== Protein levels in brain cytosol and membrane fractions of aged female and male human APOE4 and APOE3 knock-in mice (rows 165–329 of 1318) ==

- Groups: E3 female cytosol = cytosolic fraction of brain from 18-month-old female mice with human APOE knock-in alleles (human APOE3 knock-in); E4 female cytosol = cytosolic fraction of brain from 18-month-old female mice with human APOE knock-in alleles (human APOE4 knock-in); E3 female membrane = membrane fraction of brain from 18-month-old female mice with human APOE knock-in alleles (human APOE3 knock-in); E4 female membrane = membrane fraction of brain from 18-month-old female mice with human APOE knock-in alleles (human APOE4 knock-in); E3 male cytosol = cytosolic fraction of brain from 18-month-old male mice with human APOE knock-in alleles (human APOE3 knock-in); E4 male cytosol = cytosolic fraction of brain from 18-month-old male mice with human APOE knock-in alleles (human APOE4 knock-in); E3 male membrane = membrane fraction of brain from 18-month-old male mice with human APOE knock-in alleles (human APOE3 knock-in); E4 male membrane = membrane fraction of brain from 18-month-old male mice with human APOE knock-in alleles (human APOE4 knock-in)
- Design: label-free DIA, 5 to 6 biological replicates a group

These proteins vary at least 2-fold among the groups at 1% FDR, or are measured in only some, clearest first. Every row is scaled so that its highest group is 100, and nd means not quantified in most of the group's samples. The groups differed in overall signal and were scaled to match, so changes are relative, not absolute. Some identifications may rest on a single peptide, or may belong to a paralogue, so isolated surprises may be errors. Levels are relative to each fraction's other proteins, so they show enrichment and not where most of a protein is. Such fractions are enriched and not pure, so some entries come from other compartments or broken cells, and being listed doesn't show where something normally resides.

gene name	description	E3 female cytosol	E4 female cytosol	E3 female membrane	E4 female membrane	E3 male cytosol	E4 male cytosol	E3 male membrane	E4 male membrane
Ptpn11	Tyrosine-protein phosphatase non-receptor type 11	92	80	13	14	100	88	24	24
Cars1	Cysteine--tRNA ligase, cytoplasmic	93	100	23	23	69	74	10	13
Rap1gap	Rap1 GTPase-activating protein 1	85	79	16	19	100	94	46	43
Sncb	Beta-synuclein	62	55	23	23	100	92	15	15
Lgi1	Leucine-rich glioma-inactivated protein 1	10	17	100	96	6	6	84	89
Pcyox1l	Prenylcysteine oxidase 1-like	25	28	97	100	12	8	54	54
Akr1a1	Aldo-keto reductase family 1 member A1	84	83	14	15	95	100	19	19
Ssbp1	Single-stranded DNA-binding protein, mitochondrial	11	13	51	50	20	25	91	100
Gda	Guanine deaminase	94	84	17	15	100	97	21	22
Ntm	Neurotrimin	12	17	83	80	12	10	90	100
Fkbp4	Peptidyl-prolyl cis-trans isomerase FKBP4	58	57	15	16	100	82	19	19
Akr1b1	Aldo-keto reductase family 1 member B1	100	81	15	14	94	87	13	14
Fabp5	Fatty acid-binding protein 5	87	80	7	9	100	84	13	15
Camk2g	Calcium/calmodulin-dependent protein kinase type II subunit gamma	22	30	95	88	13	12	92	100
Add1	Alpha-adducin	32	31	90	84	18	17	95	100
Slc1a3	Excitatory amino acid transporter 1	15	32	96	100	7	6	59	59
Pvalb	Parvalbumin alpha	100	99	16	18	52	46	11	11
Pdha1	Pyruvate dehydrogenase E1 component subunit alpha, somatic form, mitochondrial	18	20	90	92	32	31	100	100
Cntnap1	Contactin-associated protein 1	10	14	86	84	10	10	100	99
Spr	Sepiapterin reductase	88	90	18	19	100	98	20	21
Atp1b3	Sodium/potassium-transporting ATPase subunit beta-3	15	18	68	72	10	10	100	94
Psmb2	Proteasome subunit beta type-2	100	87	25	25	55	49	16	15
Add3	Gamma-adducin	23	24	65	69	19	17	98	100
Mtpn	Myotrophin	82	59	15	16	100	98	23	23
Adss2	Adenylosuccinate synthetase isozyme 2	100	97	18	20	89	75	21	21
Anks1b	Ankyrin repeat and sterile alpha motif domain-containing protein 1B	13	13	100	99	21	18	92	98
Psat1	Phosphoserine aminotransferase	77	71	18	19	100	91	22	22
Gars1	Glycine--tRNA ligase	100	94	32	33	96	84	19	19
Atp2b2	Plasma membrane calcium-transporting ATPase 2	19	27	94	96	7	8	95	100
Gapdh	Glyceraldehyde-3-phosphate dehydrogenase	74	68	14	14	100	88	18	22
Adh5	Alcohol dehydrogenase class-3	98	100	20	19	89	85	17	19
Pex14	Peroxisomal membrane protein PEX14	21	26	44	49	5	7	100	97
Pdhx	Pyruvate dehydrogenase protein X component, mitochondrial	17	18	71	71	31	29	100	96
Ppp1r7	Protein phosphatase 1 regulatory subunit 7	100	75	24	24	52	55	13	14
FAM120A	Constitutive coactivator of PPAR-gamma-like protein 1	98	100	75	73	76	77	19	19
Gpi	Glucose-6-phosphate isomerase	100	92	16	17	86	75	19	20
Dpp6	A-type potassium channel modulatory protein DPP6	15	23	75	73	8	8	97	100
Prrt2	Proline-rich transmembrane protein 2	14	23	88	68	8	10	100	88
Ca2	Carbonic anhydrase 2	98	100	22	21	68	60	17	17
Vamp1	Vesicle-associated membrane protein 1	25	31	95	100	11	14	76	73
Psmb4	Proteasome subunit beta type-4	94	100	31	30	80	80	18	19
Cops6	COP9 signalosome complex subunit 6	73	67	21	20	100	94	29	31
Napb	Beta-soluble NSF attachment protein	19	22	98	98	11	12	91	100
Hmgb1	High mobility group protein B1	82	81	18	17	100	98	26	24
Cyria	CYFIP-related Rac1 interactor A	100	91	26	26	67	62	15	15
Cnksr2	Connector enhancer of kinase suppressor of ras 2	16	19	88	84	14	15	100	97
Gja1	Gap junction alpha-1 protein	8	14	97	90	7	9	100	99
Gstp1	Glutathione S-transferase P 1	77	66	17	16	96	100	25	29
Anxa11	Annexin A11	3	10	98	100	8	8	11	11
Mecp2	Methyl-CpG-binding protein 2	5	8	65	72	6	6	98	100
Camk2a	Calcium/calmodulin-dependent protein kinase type II subunit alpha	14	22	84	84	12	11	90	100
Wars1	Tryptophan--tRNA ligase, cytoplasmic	100	96	32	30	25	24	11	11
Hp1bp3	Heterochromatin protein 1-binding protein 3	13	17	95	100	18	19	89	92
Ckb	Creatine kinase B-type	100	95	16	17	92	92	18	18
Psma6	Proteasome subunit alpha type-6	75	70	20	22	100	99	22	23
Ube2n	Ubiquitin-conjugating enzyme E2 N	72	63	17	17	100	98	22	24
Psmb5	Proteasome subunit beta type-5	73	62	15	16	100	92	26	25
Nptn	Neuroplastin	6	9	68	64	29	21	99	100
Slc12a2	Solute carrier family 12 member 2	12	11	92	89	10	9	94	100
Wdr1	WD repeat-containing protein 1	84	75	19	20	100	94	30	34
Crip2	Cysteine-rich protein 2	63	40	9	9	100	95	79	86
Pfn2	Profilin-2	49	48	14	14	100	95	21	22
Stx1b	Syntaxin-1B	14	21	90	89	10	12	100	96
Enoph1	Enolase-phosphatase E1	86	79	16	15	100	98	21	28
Park7	Parkinson disease protein 7 homolog	53	45	12	13	89	100	20	21
Eno1	Alpha-enolase	88	92	17	18	100	99	17	17
Eif3c	Eukaryotic translation initiation factor 3 subunit C	100	96	37	39	83	70	16	14
Cd200	OX-2 membrane glycoprotein	9	14	57	58	11	10	96	100
Ola1	Obg-like ATPase 1	92	79	20	20	100	91	22	24
Gstm5	Glutathione S-transferase Mu 5	100	90	20	22	67	76	17	18
Gnao1	Guanine nucleotide-binding protein G(o) subunit alpha	16	20	67	63	10	11	91	100
Igsf8	Immunoglobulin superfamily member 8	10	16	73	70	11	9	93	100
Rack1	Small ribosomal subunit protein RACK1	73	83	38	39	100	95	21	22
Mapre3	Microtubule-associated protein RP/EB family member 3	61	59	18	19	95	100	59	61
Plpbp	Pyridoxal phosphate homeostasis protein	100	86	26	23	57	54	17	18
Fxr2	RNA-binding protein FXR2	41	47	17	18	99	100	16	16
Sccpdh	Saccharopine dehydrogenase-like oxidoreductase	12	14	80	76	16	18	88	100
Ipo4	Importin-4	100	93	23	22	51	47	15	14
Ttyh1	Protein tweety homolog 1	11	20	97	100	8	8	40	38
Nono	Non-POU domain-containing octamer-binding protein	15	20	62	56	20	21	97	100
Gnai2	Guanine nucleotide-binding protein G(i) subunit alpha-2	7	14	42	44	10	11	91	100
Khdrbs1	KH domain-containing, RNA-binding, signal transduction-associated protein 1	13	17	69	70	9	8	100	93
Clasp1	CLIP-associating protein 1	17	21	99	100	13	13	88	83
Basp1	Brain acid soluble protein 1	15	16	58	60	8	12	100	91
Ppme1	Protein phosphatase methylesterase 1	100	95	30	29	85	90	18	19
Purb	Transcriptional regulator protein Pur-beta	96	95	18	14	97	100	40	35
Fah	Fumarylacetoacetase	89	89	21	22	100	94	20	21
Fdps	Farnesyl pyrophosphate synthase	77	74	25	24	100	96	14	15
Ran	GTP-binding nuclear protein Ran	92	76	18	18	100	91	32	35
Gdi1	Rab GDP dissociation inhibitor alpha	77	75	17	17	100	100	20	21
Atp2b1	Plasma membrane calcium-transporting ATPase 1	10	19	100	99	8	7	68	75
Gnaz	Guanine nucleotide-binding protein G(z) subunit alpha	19	30	100	98	7	6	65	67
Rhog	Rho-related GTP-binding protein RhoG	21	26	87	92	15	14	100	97
Slc2a3	Solute carrier family 2, facilitated glucose transporter member 3	14	29	97	100	7	8	57	58
Hdhd2	Haloacid dehalogenase-like hydrolase domain-containing protein 2	100	86	24	24	68	64	16	15
Qdpr	Dihydropteridine reductase	80	83	21	21	100	92	34	35
Dstn	Destrin	53	55	17	19	93	100	24	22
Glod4	Glyoxalase domain-containing protein 4	100	88	30	32	70	65	21	22
Scn2a	Sodium channel protein type 2 subunit alpha	5	15	86	87	9	13	97	100
Omp	Olfactory marker protein	81	44	11	8	95	100	20	20
Gpd1l	Glycerol-3-phosphate dehydrogenase 1-like protein	79	66	19	21	100	94	21	23
Usp7	Ubiquitin carboxyl-terminal hydrolase 7	100	93	29	29	41	38	21	22
Sirpa	Tyrosine-protein phosphatase non-receptor type substrate 1	9	16	100	100	10	9	84	85
Kcnab2	Voltage-gated potassium channel subunit beta-2	11	15	100	98	19	23	40	44
Nars1	Asparagine--tRNA ligase, cytoplasmic	100	96	27	31	83	81	23	21
Cbr3	Carbonyl reductase [NADPH] 3	56	42	11	10	100	96	27	29
Slc12a5	Solute carrier family 12 member 5	14	21	100	97	11	10	60	62
Myh14	Myosin-14	37	41	92	100	20	18	68	71
Rheb	GTP-binding protein Rheb	100	96	18	19	74	75	63	62
Pgm2l1	Glucose 1,6-bisphosphate synthase	100	92	25	27	71	67	17	17
Idh1	Isocitrate dehydrogenase [NADP] cytoplasmic	90	85	18	18	100	98	23	22
Sec23a	Protein transport protein Sec23A	50	49	20	18	100	99	30	30
Thop1	Thimet oligopeptidase	86	73	19	19	97	100	21	21
Lsamp	Limbic system-associated membrane protein	15	30	100	93	7	6	99	91
Naca	Nascent polypeptide-associated complex subunit alpha, muscle-specific form	96	86	22	20	96	100	24	24
Pfkp	ATP-dependent 6-phosphofructokinase, platelet type	100	95	24	24	98	92	24	26
Sars1	Serine--tRNA ligase, cytoplasmic	100	94	26	26	50	46	20	20
Pls3	Plastin-3	100	96	21	22	95	94	23	21
Nsfl1c	NSFL1 cofactor p47	97	97	24	25	83	100	29	28
Cpsf7	Cleavage and polyadenylation specificity factor subunit 7	11	13	89	85	13	17	97	100
Psmb3	Proteasome subunit beta type-3	100	74	32	31	56	52	5	5
Ctsb	Cathepsin B	51	47	17	13	98	100	33	35
Pgd	6-phosphogluconate dehydrogenase, decarboxylating	87	82	20	21	96	100	28	29
Dpysl5	Dihydropyrimidinase-related protein 5	100	95	30	31	86	81	23	25
Uba5	Ubiquitin-like modifier-activating enzyme 5	86	100	10	11	52	81	17	20
Paics	Bifunctional phosphoribosylaminoimidazole carboxylase/phosphoribosylaminoimidazole succinocarboxamide synthetase	67	60	15	19	84	100	26	27
Cul5	Cullin-5	100	93	23	25	91	82	30	30
Hk2	Hexokinase-2	9	5	100	92	11	12	88	92
Rad23b	UV excision repair protein RAD23 homolog B	100	97	18	19	64	55	11	11
Mthfd1l	Monofunctional C1-tetrahydrofolate synthase, mitochondrial	18	18	84	85	44	44	100	96
Ptprd	Receptor-type tyrosine-protein phosphatase delta	16	18	100	97	15	12	67	72
Pfkl	ATP-dependent 6-phosphofructokinase, liver type	100	91	30	32	85	76	22	22
Sec14l2	SEC14-like protein 2	76	68	21	20	100	100	19	23
Arrb1	Beta-arrestin-1	76	65	10	11	94	100	14	14
Copb2	Coatomer subunit beta'	76	84	17	17	81	81	100	100
Atp1a1	Sodium/potassium-transporting ATPase subunit alpha-1	11	19	95	97	12	10	91	100
Atp1b1	Sodium/potassium-transporting ATPase subunit beta-1	8	18	100	98	8	8	66	71
Eif5a	Eukaryotic translation initiation factor 5A-1	100	85	21	20	56	61	21	20
Aldh1l1	Cytosolic 10-formyltetrahydrofolate dehydrogenase	100	96	28	28	99	89	24	24
Atp6v1g2	V-type proton ATPase subunit G 2	16	11	56	56	7	11	59	100
Hpcal4	Hippocalcin-like protein 4	24	26	100	93	47	55	14	16
Ina	Alpha-internexin	17	22	97	100	13	15	62	62
Pde1b	Dual specificity calcium/calmodulin-dependent 3',5'-cyclic nucleotide phosphodiesterase 1B	100	91	21	23	81	73	28	30
Bcas1	Breast carcinoma-amplified sequence 1 homolog	13	12	44	41	9	10	92	100
Inpp5f	Phosphatidylinositide phosphatase SAC2	32	39	10	9	100	100	8	8
Rala	Ras-related protein Ral-A	18	20	73	69	20	20	96	100
Gnb2	Guanine nucleotide-binding protein G(I)/G(S)/G(T) subunit beta-2	4	2	43	47	12	12	82	100
Prpsap2	Phosphoribosyl pyrophosphate synthase-associated protein 2	59	49	20	20	100	89	30	32
Zfr	Zinc finger RNA-binding protein	8	11	32	34	23	27	100	90
Pgk1	Phosphoglycerate kinase 1	100	90	16	18	91	94	17	18
Snap25	Synaptosomal-associated protein 25	13	19	100	90	12	15	83	94
Rdh11	Retinol dehydrogenase 11	25	24	74	78	22	20	100	99
Prep	Prolyl endopeptidase	90	100	14	13	80	71	16	16
Psmd6	26S proteasome non-ATPase regulatory subunit 6	100	87	40	42	39	37	16	17
Palm	Paralemmin-1	19	22	82	80	15	15	100	97
Dlat	Dihydrolipoyllysine-residue acetyltransferase component of pyruvate dehydrogenase complex, mitochondrial	17	20	99	100	17	17	51	50
Hbb-b1	Hemoglobin subunit beta-1	19	22	6	5	100	78	13	10
Sv2b	Synaptic vesicle glycoprotein 2B	13	10	53	54	16	20	92	100
Uba1	Ubiquitin-like modifier-activating enzyme 1	79	74	22	23	100	95	18	18
Ldha	L-lactate dehydrogenase A chain	98	96	16	17	96	100	18	19
Eif4a3	Eukaryotic initiation factor 4A-III	17	20	93	100	58	52	81	80
Gna11	Guanine nucleotide-binding protein subunit alpha-11	28	37	86	90	18	17	100	100
Cstb	Cystatin-B	63	48	15	16	100	87	18	18
Vat1l	Synaptic vesicle membrane protein VAT-1 homolog-like	96	88	18	16	100	94	33	36
Nmt1	Glycylpeptide N-tetradecanoyltransferase 1	78	100	11	13	42	38	7	6